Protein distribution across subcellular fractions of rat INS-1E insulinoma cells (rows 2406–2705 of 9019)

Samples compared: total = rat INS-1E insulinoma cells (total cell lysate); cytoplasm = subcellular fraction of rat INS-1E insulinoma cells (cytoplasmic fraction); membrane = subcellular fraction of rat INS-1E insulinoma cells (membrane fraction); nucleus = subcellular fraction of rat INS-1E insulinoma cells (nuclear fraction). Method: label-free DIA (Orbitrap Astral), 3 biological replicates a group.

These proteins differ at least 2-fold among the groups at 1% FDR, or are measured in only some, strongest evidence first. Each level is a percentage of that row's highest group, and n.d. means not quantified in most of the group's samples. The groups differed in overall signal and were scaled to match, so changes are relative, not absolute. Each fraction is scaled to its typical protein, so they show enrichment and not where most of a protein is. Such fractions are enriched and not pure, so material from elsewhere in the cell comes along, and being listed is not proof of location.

- Asxl2 | total = 37, cytoplasm = 6, membrane = 100, nucleus = 30
- Vps51 | total = 42, cytoplasm = 100, membrane = 20, nucleus = 9
- Kif5c | total = 30, cytoplasm = 100, membrane = 8, nucleus = 23
- Ttc4 | total = 33, cytoplasm = 100, membrane = 4, nucleus = 4
- Pwwp2a | total = 8, cytoplasm = n.d., membrane = 7, nucleus = 100
- Hsp90b1 | total = 60, cytoplasm = 5, membrane = 100, nucleus = 23
- Stk25 | total = 42, cytoplasm = 100, membrane = 13, nucleus = 8
- Cdk10 | total = 13, cytoplasm = 10, membrane = 8, nucleus = 100
- Etnk1 | total = 37, cytoplasm = 100, membrane = 9, nucleus = 6
- Pak3 | total = 40, cytoplasm = 100, membrane = 6, nucleus = 11
- Armc9 | total = 46, cytoplasm = 100, membrane = 6, nucleus = 11
- Sumo1 | total = 18, cytoplasm = 2, membrane = 2, nucleus = 100
- Faf1 | total = 46, cytoplasm = 100, membrane = 14, nucleus = 7
- Slc20a2 | total = 51, cytoplasm = 7, membrane = 99, nucleus = 100
- Ercc3 | total = 30, cytoplasm = 6, membrane = 69, nucleus = 100
- Slc2a2 | total = 46, cytoplasm = 5, membrane = 68, nucleus = 100
- Slc7a14 | total = 43, cytoplasm = 7, membrane = 100, nucleus = 22
- Srcap | total = 32, cytoplasm = 8, membrane = 100, nucleus = 40
- Sh2b1 | total = 32, cytoplasm = 100, membrane = 9, nucleus = 7
- Llph | total = 19, cytoplasm = 8, membrane = 11, nucleus = 100
- Imp4 | total = 8, cytoplasm = n.d., membrane = 10, nucleus = 100
- Rph3al | total = 43, cytoplasm = 6, membrane = 90, nucleus = 100
- Akt1s1 | total = 21, cytoplasm = 100, membrane = 4, nucleus = 10
- Sptb | total = 10, cytoplasm = 11, membrane = 7, nucleus = 100
- Pkp4 | total = 8, cytoplasm = n.d., membrane = 5, nucleus = 100
- Prdx4 | total = 21, cytoplasm = 100, membrane = 15, nucleus = 6
- Cxxc5 | total = 40, cytoplasm = 5, membrane = 100, nucleus = 34
- Rrm2l1 | total = 38, cytoplasm = 100, membrane = 4, nucleus = 5
- Otulin | total = 38, cytoplasm = 100, membrane = 1, nucleus = n.d.
- Gucy2c | total = 31, cytoplasm = 4, membrane = 62, nucleus = 100
- Psmd8 | total = 37, cytoplasm = 100, membrane = 13, nucleus = 7
- Chid1 | total = 57, cytoplasm = 5, membrane = 100, nucleus = 77
- Ahctf1 | total = 9, cytoplasm = n.d., membrane = 7, nucleus = 100
- Pex6 | total = 38, cytoplasm = 8, membrane = 100, nucleus = 37
- Mrpl24 | total = 48, cytoplasm = 3, membrane = 100, nucleus = 70
- Eea1 | total = 58, cytoplasm = 100, membrane = 4, nucleus = 34
- Slc38a10 | total = 30, cytoplasm = 2, membrane = 100, nucleus = 45
- Tfrc | total = 42, cytoplasm = 5, membrane = 100, nucleus = 39
- Sergef | total = 26, cytoplasm = 100, membrane = 3, nucleus = n.d.
- Ist1 | total = 40, cytoplasm = 100, membrane = 7, nucleus = 30
- Utp18 | total = 20, cytoplasm = 6, membrane = 28, nucleus = 100
- Rbm12 | total = 76, cytoplasm = 100, membrane = 19, nucleus = 8
- Sap130 | total = 40, cytoplasm = 10, membrane = 86, nucleus = 100
- Chmp6 | total = 59, cytoplasm = 5, membrane = 100, nucleus = 23
- Rnaseh2b | total = 39, cytoplasm = 100, membrane = 8, nucleus = 4
- Actbl2 | total = 18, cytoplasm = 40, membrane = 6, nucleus = 100
- Wtap | total = 16, cytoplasm = 7, membrane = 11, nucleus = 100
- Mad2l1bp | total = 11, cytoplasm = 11, membrane = 4, nucleus = 100
- Robo2 | total = 48, cytoplasm = 8, membrane = 75, nucleus = 100
- S100pbp | total = 8, cytoplasm = n.d., membrane = 6, nucleus = 100
- Elp3 | total = 35, cytoplasm = 100, membrane = 14, nucleus = 6
- Sowahc | total = 30, cytoplasm = 100, membrane = 6, nucleus = 8
- Rheb | total = 71, cytoplasm = 100, membrane = 9, nucleus = 6
- Aagab | total = 28, cytoplasm = 100, membrane = 2, nucleus = 4
- Tmem115 | total = 29, cytoplasm = 4, membrane = 100, nucleus = 11
- Prox1 | total = 10, cytoplasm = n.d., membrane = 7, nucleus = 100
- Scaf4 | total = 30, cytoplasm = 5, membrane = 100, nucleus = 27
- Tmem63a | total = 43, cytoplasm = 4, membrane = 100, nucleus = 91
- Acox1 | total = 63, cytoplasm = 7, membrane = 100, nucleus = 24
- Disp2 | total = 43, cytoplasm = 7, membrane = 100, nucleus = 63
- Itgb1 | total = 89, cytoplasm = 7, membrane = 95, nucleus = 100
- Prr14 | total = 9, cytoplasm = 6, membrane = 9, nucleus = 100
- Iqgap2 | total = 40, cytoplasm = 100, membrane = 17, nucleus = 8
- Dag1 | total = 31, cytoplasm = 6, membrane = 48, nucleus = 100
- Arhgef18 | total = 29, cytoplasm = 100, membrane = 6, nucleus = 6
- Rims2 | total = 14, cytoplasm = 10, membrane = 8, nucleus = 100
- Hmga1 | total = 7, cytoplasm = 6, membrane = 100, nucleus = 9
- Psmc4 | total = 47, cytoplasm = 100, membrane = 25, nucleus = 8
- Plcl1 | total = 30, cytoplasm = 100, membrane = 4, nucleus = n.d.
- Cul4b | total = 43, cytoplasm = 100, membrane = 8, nucleus = 52
- Akap13 | total = 38, cytoplasm = 100, membrane = 17, nucleus = 7
- Phc3 | total = 23, cytoplasm = 5, membrane = 46, nucleus = 100
- Pttg1ip | total = 52, cytoplasm = 2, membrane = 100, nucleus = 14
- Pdxp | total = 29, cytoplasm = 100, membrane = 3, nucleus = n.d.
- Atf6b | total = 34, cytoplasm = 5, membrane = 100, nucleus = 28
- Wls | total = 39, cytoplasm = 4, membrane = 100, nucleus = 33
- Dvl3 | total = 31, cytoplasm = 100, membrane = 7, nucleus = 21
- Rassf6 | total = 38, cytoplasm = 100, membrane = 6, nucleus = 13
- Ipo13 | total = 45, cytoplasm = 100, membrane = 6, nucleus = 7
- Arl6 | total = 54, cytoplasm = 100, membrane = 42, nucleus = 6
- Bccip | total = 54, cytoplasm = 100, membrane = 13, nucleus = 8
- Snip1 | total = 13, cytoplasm = 4, membrane = 10, nucleus = 100
- Dctn6 | total = 22, cytoplasm = 100, membrane = 6, nucleus = 19
- Orc4 | total = 18, cytoplasm = 4, membrane = 39, nucleus = 100
- Card9 | total = 34, cytoplasm = 100, membrane = 6, nucleus = 28
- Fuca2 | total = 40, cytoplasm = 5, membrane = 100, nucleus = 18
- Sipa1l2 | total = 11, cytoplasm = 10, membrane = 9, nucleus = 100
- Gnaq | total = 46, cytoplasm = 6, membrane = 100, nucleus = 47
- Copb2 | total = 45, cytoplasm = 7, membrane = 100, nucleus = 16
- Elp4 | total = 30, cytoplasm = 100, membrane = 9, nucleus = 5
- Sarm1 | total = 16, cytoplasm = 22, membrane = 6, nucleus = 100
- Naa16 | total = 45, cytoplasm = 100, membrane = 29, nucleus = 7
- Myo5b | total = 8, cytoplasm = 66, membrane = 9, nucleus = 100
- Psmd7 | total = 45, cytoplasm = 100, membrane = 11, nucleus = 7
- Nhlrc3 | total = 29, cytoplasm = 3, membrane = 36, nucleus = 100
- Dennd4c | total = 39, cytoplasm = 100, membrane = 20, nucleus = 8
- Nemp1 | total = 48, cytoplasm = 100, membrane = 4, nucleus = 6
- Ctsf | total = 57, cytoplasm = 5, membrane = 100, nucleus = 44
- Chmp7 | total = 36, cytoplasm = 100, membrane = 2, nucleus = 10
- Gns | total = 61, cytoplasm = 5, membrane = 100, nucleus = 15
- Wipi1 | total = 32, cytoplasm = 100, membrane = 6, nucleus = 6
- Ftsj1 | total = 34, cytoplasm = 100, membrane = 3, nucleus = 4
- Atg12 | total = 27, cytoplasm = 100, membrane = 5, nucleus = 5
- Bsn | total = 14, cytoplasm = 10, membrane = 12, nucleus = 100
- Ctnnbl1 | total = 30, cytoplasm = 7, membrane = 59, nucleus = 100
- Rbm34 | total = 9, cytoplasm = n.d., membrane = 7, nucleus = 100
- Gab2 | total = 29, cytoplasm = 100, membrane = 3, nucleus = 6
- Gmpr2 | total = 39, cytoplasm = 100, membrane = 7, nucleus = n.d.
- Dnajc9 | total = 44, cytoplasm = 100, membrane = 8, nucleus = 38
- Tmem181 | total = 42, cytoplasm = 5, membrane = 100, nucleus = 22
- Chek2 | total = 47, cytoplasm = 100, membrane = 8, nucleus = 8
- Flnb | total = 22, cytoplasm = 37, membrane = 8, nucleus = 100
- Ppip5k1 | total = 34, cytoplasm = 100, membrane = 3, nucleus = 4
- Itga3 | total = 56, cytoplasm = 6, membrane = 48, nucleus = 100
- Psmd3 | total = 39, cytoplasm = 100, membrane = 18, nucleus = 8
- Tbc1d8b | total = 43, cytoplasm = 100, membrane = 5, nucleus = 6
- Rcor1 | total = 25, cytoplasm = 7, membrane = 38, nucleus = 100
- Golga4 | total = 21, cytoplasm = 24, membrane = 4, nucleus = 100
- Ldah | total = 59, cytoplasm = 4, membrane = 100, nucleus = 14
- Phf1 | total = 8, cytoplasm = 6, membrane = 9, nucleus = 100
- Etv6 | total = 13, cytoplasm = 8, membrane = 8, nucleus = 100
- Lrif1 | total = 9, cytoplasm = n.d., membrane = 7, nucleus = 100
- Inpp5b | total = 49, cytoplasm = 100, membrane = 11, nucleus = 7
- Plcb1 | total = 44, cytoplasm = 100, membrane = 24, nucleus = 7
- Kdm5b | total = 10, cytoplasm = 9, membrane = 9, nucleus = 100
- Prkcz | total = 23, cytoplasm = 100, membrane = 4, nucleus = n.d.
- Gtf3c2 | total = 29, cytoplasm = 6, membrane = 54, nucleus = 100
- Psmd12 | total = 38, cytoplasm = 100, membrane = 19, nucleus = 7
- Grb2 | total = 37, cytoplasm = 100, membrane = 5, nucleus = 14
- Pik3r2 | total = 28, cytoplasm = 100, membrane = 6, nucleus = 7
- Ankrd28 | total = 39, cytoplasm = 100, membrane = 6, nucleus = 14
- Toe1 | total = 18, cytoplasm = 7, membrane = 30, nucleus = 100
- Rbx1 | total = 64, cytoplasm = 100, membrane = 6, nucleus = 33
- Daxx | total = 20, cytoplasm = 8, membrane = 41, nucleus = 100
- Casp2 | total = 45, cytoplasm = 100, membrane = n.d., nucleus = 4
- Clvs1 | total = 46, cytoplasm = 100, membrane = 20, nucleus = 8
- Exoc4 | total = 32, cytoplasm = 100, membrane = 17, nucleus = 9
- Gmcl1 | total = 8, cytoplasm = n.d., membrane = 8, nucleus = 100
- Rapgef2 | total = 32, cytoplasm = 100, membrane = 8, nucleus = 9
- Nkx2-2 | total = 13, cytoplasm = 4, membrane = 18, nucleus = 100
- Myo7b | total = 32, cytoplasm = 100, membrane = 7, nucleus = 27
- Gba2 | total = 43, cytoplasm = 7, membrane = 100, nucleus = 16
- Rufy3 | total = 41, cytoplasm = 100, membrane = 28, nucleus = 8
- Lig1 | total = 44, cytoplasm = 100, membrane = 13, nucleus = 8
- Synpo | total = 9, cytoplasm = n.d., membrane = 6, nucleus = 100
- Utp6 | total = 8, cytoplasm = n.d., membrane = 8, nucleus = 100
- Ring1 | total = 19, cytoplasm = 6, membrane = 27, nucleus = 100
- Pank3 | total = 37, cytoplasm = 100, membrane = 3, nucleus = n.d.
- Rbm26 | total = 39, cytoplasm = 8, membrane = 100, nucleus = 86
- Nifk | total = 16, cytoplasm = 7, membrane = 27, nucleus = 100
- Smad4 | total = 41, cytoplasm = 100, membrane = 13, nucleus = 9
- Zbed5 | total = 34, cytoplasm = 6, membrane = 100, nucleus = 7
- Arfip2 | total = 40, cytoplasm = 100, membrane = 5, nucleus = 5
- Zscan26 | total = 19, cytoplasm = 7, membrane = 31, nucleus = 100
- Asap2 | total = 26, cytoplasm = 100, membrane = 5, nucleus = 6
- Eny2 | total = 49, cytoplasm = 100, membrane = 5, nucleus = 73
- ENSRNOG00000066838 | total = 11, cytoplasm = 5, membrane = 16, nucleus = 100
- Rbm15b | total = 8, cytoplasm = n.d., membrane = 7, nucleus = 100
- Lhpp | total = 33, cytoplasm = 100, membrane = 1, nucleus = 3
- Bptf | total = 33, cytoplasm = 8, membrane = 100, nucleus = 63
- Agpat5 | total = 9, cytoplasm = n.d., membrane = 8, nucleus = 100
- Riok2 | total = 29, cytoplasm = 100, membrane = 7, nucleus = 9
- Scrn3 | total = 29, cytoplasm = 100, membrane = 3, nucleus = 5
- Rlig1 | total = 36, cytoplasm = 100, membrane = 5, nucleus = 4
- Prdx5 | total = 32, cytoplasm = 100, membrane = 15, nucleus = 4
- Gtf2ird1 | total = 9, cytoplasm = n.d., membrane = 6, nucleus = 100
- Cir1 | total = 7, cytoplasm = n.d., membrane = 5, nucleus = 100
- Parp9 | total = 12, cytoplasm = 10, membrane = 9, nucleus = 100
- Fkbp1b | total = 25, cytoplasm = 100, membrane = 6, nucleus = n.d.
- Trip10 | total = 23, cytoplasm = 100, membrane = 3, nucleus = n.d.
- Ube2s | total = 31, cytoplasm = 100, membrane = 11, nucleus = 7
- Fgd4 | total = 13, cytoplasm = 9, membrane = 16, nucleus = 100
- Drosha | total = 15, cytoplasm = 6, membrane = 18, nucleus = 100
- Tbc1d24 | total = 34, cytoplasm = 100, membrane = 10, nucleus = 7
- A1cf | total = 16, cytoplasm = 6, membrane = 19, nucleus = 100
- Inpp4a | total = 29, cytoplasm = 100, membrane = 5, nucleus = 8
- Sfmbt1 | total = 19, cytoplasm = 8, membrane = 34, nucleus = 100
- Arap1 | total = 48, cytoplasm = 100, membrane = 7, nucleus = 10
- Med16 | total = 33, cytoplasm = 6, membrane = 71, nucleus = 100
- Arf2 | total = 40, cytoplasm = 100, membrane = 9, nucleus = 5
- Pdcd2l | total = 41, cytoplasm = 100, membrane = 5, nucleus = 11
- Urgcp | total = 32, cytoplasm = 100, membrane = 6, nucleus = 10
- Fdft1 | total = 44, cytoplasm = 4, membrane = 100, nucleus = 22
- Vgf | total = 29, cytoplasm = 6, membrane = 95, nucleus = 100
- Cdk1 | total = 31, cytoplasm = 100, membrane = 9, nucleus = 8
- Nme1 | total = 39, cytoplasm = 100, membrane = 5, nucleus = 55
- Lrba | total = 44, cytoplasm = 100, membrane = 21, nucleus = 7
- Trmt11 | total = 33, cytoplasm = 100, membrane = 12, nucleus = 5
- Itsn2 | total = 17, cytoplasm = 8, membrane = 11, nucleus = 100
- Erbin | total = 20, cytoplasm = 7, membrane = 29, nucleus = 100
- Aak1 | total = 30, cytoplasm = 100, membrane = 8, nucleus = 40
- Nol12 | total = 7, cytoplasm = n.d., membrane = 5, nucleus = 100
- Myl6 | total = 20, cytoplasm = 100, membrane = 6, nucleus = 10
- Mapk8 | total = 48, cytoplasm = 100, membrane = 8, nucleus = 9
- Atp6v0a2 | total = 33, cytoplasm = 5, membrane = 48, nucleus = 100
- Smarca2 | total = 15, cytoplasm = 7, membrane = 25, nucleus = 100
- Vps52 | total = 34, cytoplasm = 100, membrane = 18, nucleus = 9
- Ssrp1 | total = 31, cytoplasm = 7, membrane = 100, nucleus = 71
- Polr1e | total = 30, cytoplasm = 4, membrane = 100, nucleus = 23
- Idua | total = 52, cytoplasm = 6, membrane = 100, nucleus = 33
- Abraxas1 | total = 31, cytoplasm = 6, membrane = 100, nucleus = 46
- Mtcl1 | total = 10, cytoplasm = 8, membrane = 11, nucleus = 100
- Usf1 | total = 23, cytoplasm = 6, membrane = 43, nucleus = 100
- Zfp219 | total = 9, cytoplasm = 2, membrane = 16, nucleus = 100
- Rhpn2 | total = 42, cytoplasm = 100, membrane = 7, nucleus = 13
- Tspan13 | total = 56, cytoplasm = 4, membrane = 100, nucleus = 10
- Raph1 | total = 36, cytoplasm = 100, membrane = 6, nucleus = 6
- Uqcrh | total = 8, cytoplasm = 2, membrane = 6, nucleus = 100
- Hpcal1 | total = 33, cytoplasm = 100, membrane = 4, nucleus = 15
- Nol10 | total = 9, cytoplasm = 2, membrane = 8, nucleus = 100
- Tbk1 | total = 44, cytoplasm = 100, membrane = 8, nucleus = 33
- Lamp1 | total = 61, cytoplasm = 4, membrane = 100, nucleus = 42
- Psmc5 | total = 40, cytoplasm = 100, membrane = 23, nucleus = 8
- Tbc1d10b | total = 31, cytoplasm = 100, membrane = 19, nucleus = 8
- Hcn4 | total = 42, cytoplasm = 7, membrane = 100, nucleus = 48
- Guk1 | total = 41, cytoplasm = 100, membrane = 36, nucleus = 7
- ENSRNOG00000063545 | total = 29, cytoplasm = 100, membrane = 3, nucleus = 19
- Sh3gl2 | total = 31, cytoplasm = 100, membrane = 4, nucleus = 5
- Sumf1 | total = 60, cytoplasm = 4, membrane = 100, nucleus = 30
- Smap2 | total = 36, cytoplasm = 100, membrane = 5, nucleus = 9
- Pde6d | total = 39, cytoplasm = 100, membrane = 8, nucleus = 25
- Mapk7 | total = 31, cytoplasm = 100, membrane = 7, nucleus = 8
- Cluh | total = 37, cytoplasm = 100, membrane = 9, nucleus = 13
- Nudt19 | total = 68, cytoplasm = 5, membrane = 100, nucleus = 25
- Cbfa2t2 | total = 12, cytoplasm = 5, membrane = 7, nucleus = 100
- Nfic | total = 28, cytoplasm = 6, membrane = 64, nucleus = 100
- Wasf1 | total = 30, cytoplasm = 100, membrane = 23, nucleus = 8
- Topors | total = 8, cytoplasm = n.d., membrane = 7, nucleus = 100
- Cd151 | total = 67, cytoplasm = 6, membrane = 100, nucleus = 54
- F8a1 | total = 38, cytoplasm = 100, membrane = 12, nucleus = 5
- Nutf2 | total = 54, cytoplasm = 100, membrane = 3, nucleus = 9
- Snapin | total = 31, cytoplasm = 100, membrane = 16, nucleus = 8
- Mtfr1l | total = 36, cytoplasm = 6, membrane = 100, nucleus = 77
- Zbtb41 | total = 12, cytoplasm = 4, membrane = 12, nucleus = 100
- A1bg | total = 45, cytoplasm = 8, membrane = 66, nucleus = 100
- Ncald | total = 36, cytoplasm = 100, membrane = 5, nucleus = 16
- Psmc3 | total = 47, cytoplasm = 100, membrane = 28, nucleus = 8
- Poglut1 | total = 50, cytoplasm = 5, membrane = 100, nucleus = 25
- Nt5c3a | total = 42, cytoplasm = 100, membrane = 25, nucleus = 8
- Nnat | total = 44, cytoplasm = n.d., membrane = 100, nucleus = 5
- Zdhhc5 | total = 22, cytoplasm = 9, membrane = 35, nucleus = 100
- Aldh7a1 | total = 44, cytoplasm = 100, membrane = 36, nucleus = 8
- Gnb4 | total = 39, cytoplasm = 5, membrane = 63, nucleus = 100
- Tpd52 | total = 35, cytoplasm = 100, membrane = 6, nucleus = 3
- Cct6a | total = 33, cytoplasm = 100, membrane = 32, nucleus = 8
- Mt-co1 | total = 7, cytoplasm = n.d., membrane = 9, nucleus = 100
- Rhod | total = 36, cytoplasm = 6, membrane = 100, nucleus = 22
- Ncoa7 | total = 33, cytoplasm = 100, membrane = 6, nucleus = 5
- Mcub | total = 7, cytoplasm = n.d., membrane = 6, nucleus = 100
- Luc7l1 | total = 12, cytoplasm = 7, membrane = 14, nucleus = 100
- Inppl1 | total = 33, cytoplasm = 100, membrane = 9, nucleus = 17
- Ptpn12 | total = 31, cytoplasm = 100, membrane = 3, nucleus = 2
- Wdr27 | total = 15, cytoplasm = 3, membrane = 43, nucleus = 100
- Selenok | total = 56, cytoplasm = n.d., membrane = 100, nucleus = 5
- Klhdc4 | total = 27, cytoplasm = 100, membrane = 3, nucleus = n.d.
- Pitrm1 | total = 51, cytoplasm = 5, membrane = 100, nucleus = 21
- Ep400 | total = 35, cytoplasm = 6, membrane = 100, nucleus = 64
- Paxx | total = 27, cytoplasm = 100, membrane = 4, nucleus = n.d.
- Trappc12 | total = 48, cytoplasm = 100, membrane = 33, nucleus = 8
- Rimbp2 | total = 17, cytoplasm = 27, membrane = 8, nucleus = 100
- Nr2f2 | total = 24, cytoplasm = 7, membrane = 49, nucleus = 100
- Fbxo3 | total = 38, cytoplasm = 100, membrane = 9, nucleus = 11
- Zfp212 | total = 7, cytoplasm = n.d., membrane = 7, nucleus = 100
- Ezr | total = 32, cytoplasm = 100, membrane = 9, nucleus = 11
- Gpn3 | total = 40, cytoplasm = 100, membrane = 8, nucleus = 8
- Kdm6b | total = 12, cytoplasm = 11, membrane = 8, nucleus = 100
- Gipc2 | total = 27, cytoplasm = 100, membrane = 5, nucleus = 8
- Pced1b | total = 6, cytoplasm = n.d., membrane = 5, nucleus = 100
- Gsdme | total = 38, cytoplasm = 100, membrane = 4, nucleus = 6
- Ssna1 | total = 32, cytoplasm = 100, membrane = 3, nucleus = n.d.
- Dguok | total = 62, cytoplasm = 9, membrane = 100, nucleus = 20
- Tbc1d8 | total = 47, cytoplasm = 100, membrane = 9, nucleus = 10
- Samd4b | total = 38, cytoplasm = 100, membrane = 8, nucleus = 13
- Slc11a2 | total = 51, cytoplasm = 5, membrane = 100, nucleus = 82
- Mpp2 | total = 23, cytoplasm = 8, membrane = 30, nucleus = 100
- Urb1 | total = 7, cytoplasm = n.d., membrane = 7, nucleus = 100
- Rlf | total = 12, cytoplasm = n.d., membrane = 7, nucleus = 100
- Herc1 | total = 37, cytoplasm = 100, membrane = 7, nucleus = 13
- Rap1gap | total = 37, cytoplasm = 100, membrane = 10, nucleus = 10
- Sdc1 | total = 46, cytoplasm = 6, membrane = 84, nucleus = 100
- Gfm2 | total = 45, cytoplasm = 4, membrane = 100, nucleus = 20
- Capn5 | total = 21, cytoplasm = 6, membrane = 32, nucleus = 100
- Septin7 | total = 37, cytoplasm = 100, membrane = 6, nucleus = 7
- Gpr39 | total = 34, cytoplasm = 6, membrane = 74, nucleus = 100
- Selenof | total = 61, cytoplasm = 4, membrane = 100, nucleus = 32
- Mrpl1 | total = 37, cytoplasm = 3, membrane = 100, nucleus = 28
- Hspe1 | total = 51, cytoplasm = 3, membrane = 100, nucleus = 10
- Rnf14 | total = 41, cytoplasm = 100, membrane = 3, nucleus = 4
- Pigs | total = 44, cytoplasm = 4, membrane = 100, nucleus = 24
- Samhd1 | total = 45, cytoplasm = 100, membrane = 6, nucleus = 4
- Plekhg3 | total = 11, cytoplasm = 11, membrane = 9, nucleus = 100
- Scaf11 | total = 9, cytoplasm = n.d., membrane = 14, nucleus = 100
- Fcsk | total = 31, cytoplasm = 100, membrane = 6, nucleus = 4
- Tsen15 | total = 29, cytoplasm = 100, membrane = 5, nucleus = 7
- Adam10 | total = 44, cytoplasm = 8, membrane = 79, nucleus = 100
- Tfeb | total = 22, cytoplasm = 100, membrane = 8, nucleus = 12
- Pcbd1 | total = 25, cytoplasm = 100, membrane = 8, nucleus = 7
- Mt-nd1 | total = 10, cytoplasm = n.d., membrane = 12, nucleus = 100
- Mcrip1 | total = 37, cytoplasm = 100, membrane = 14, nucleus = 4
- Scpep1 | total = 53, cytoplasm = 6, membrane = 100, nucleus = 18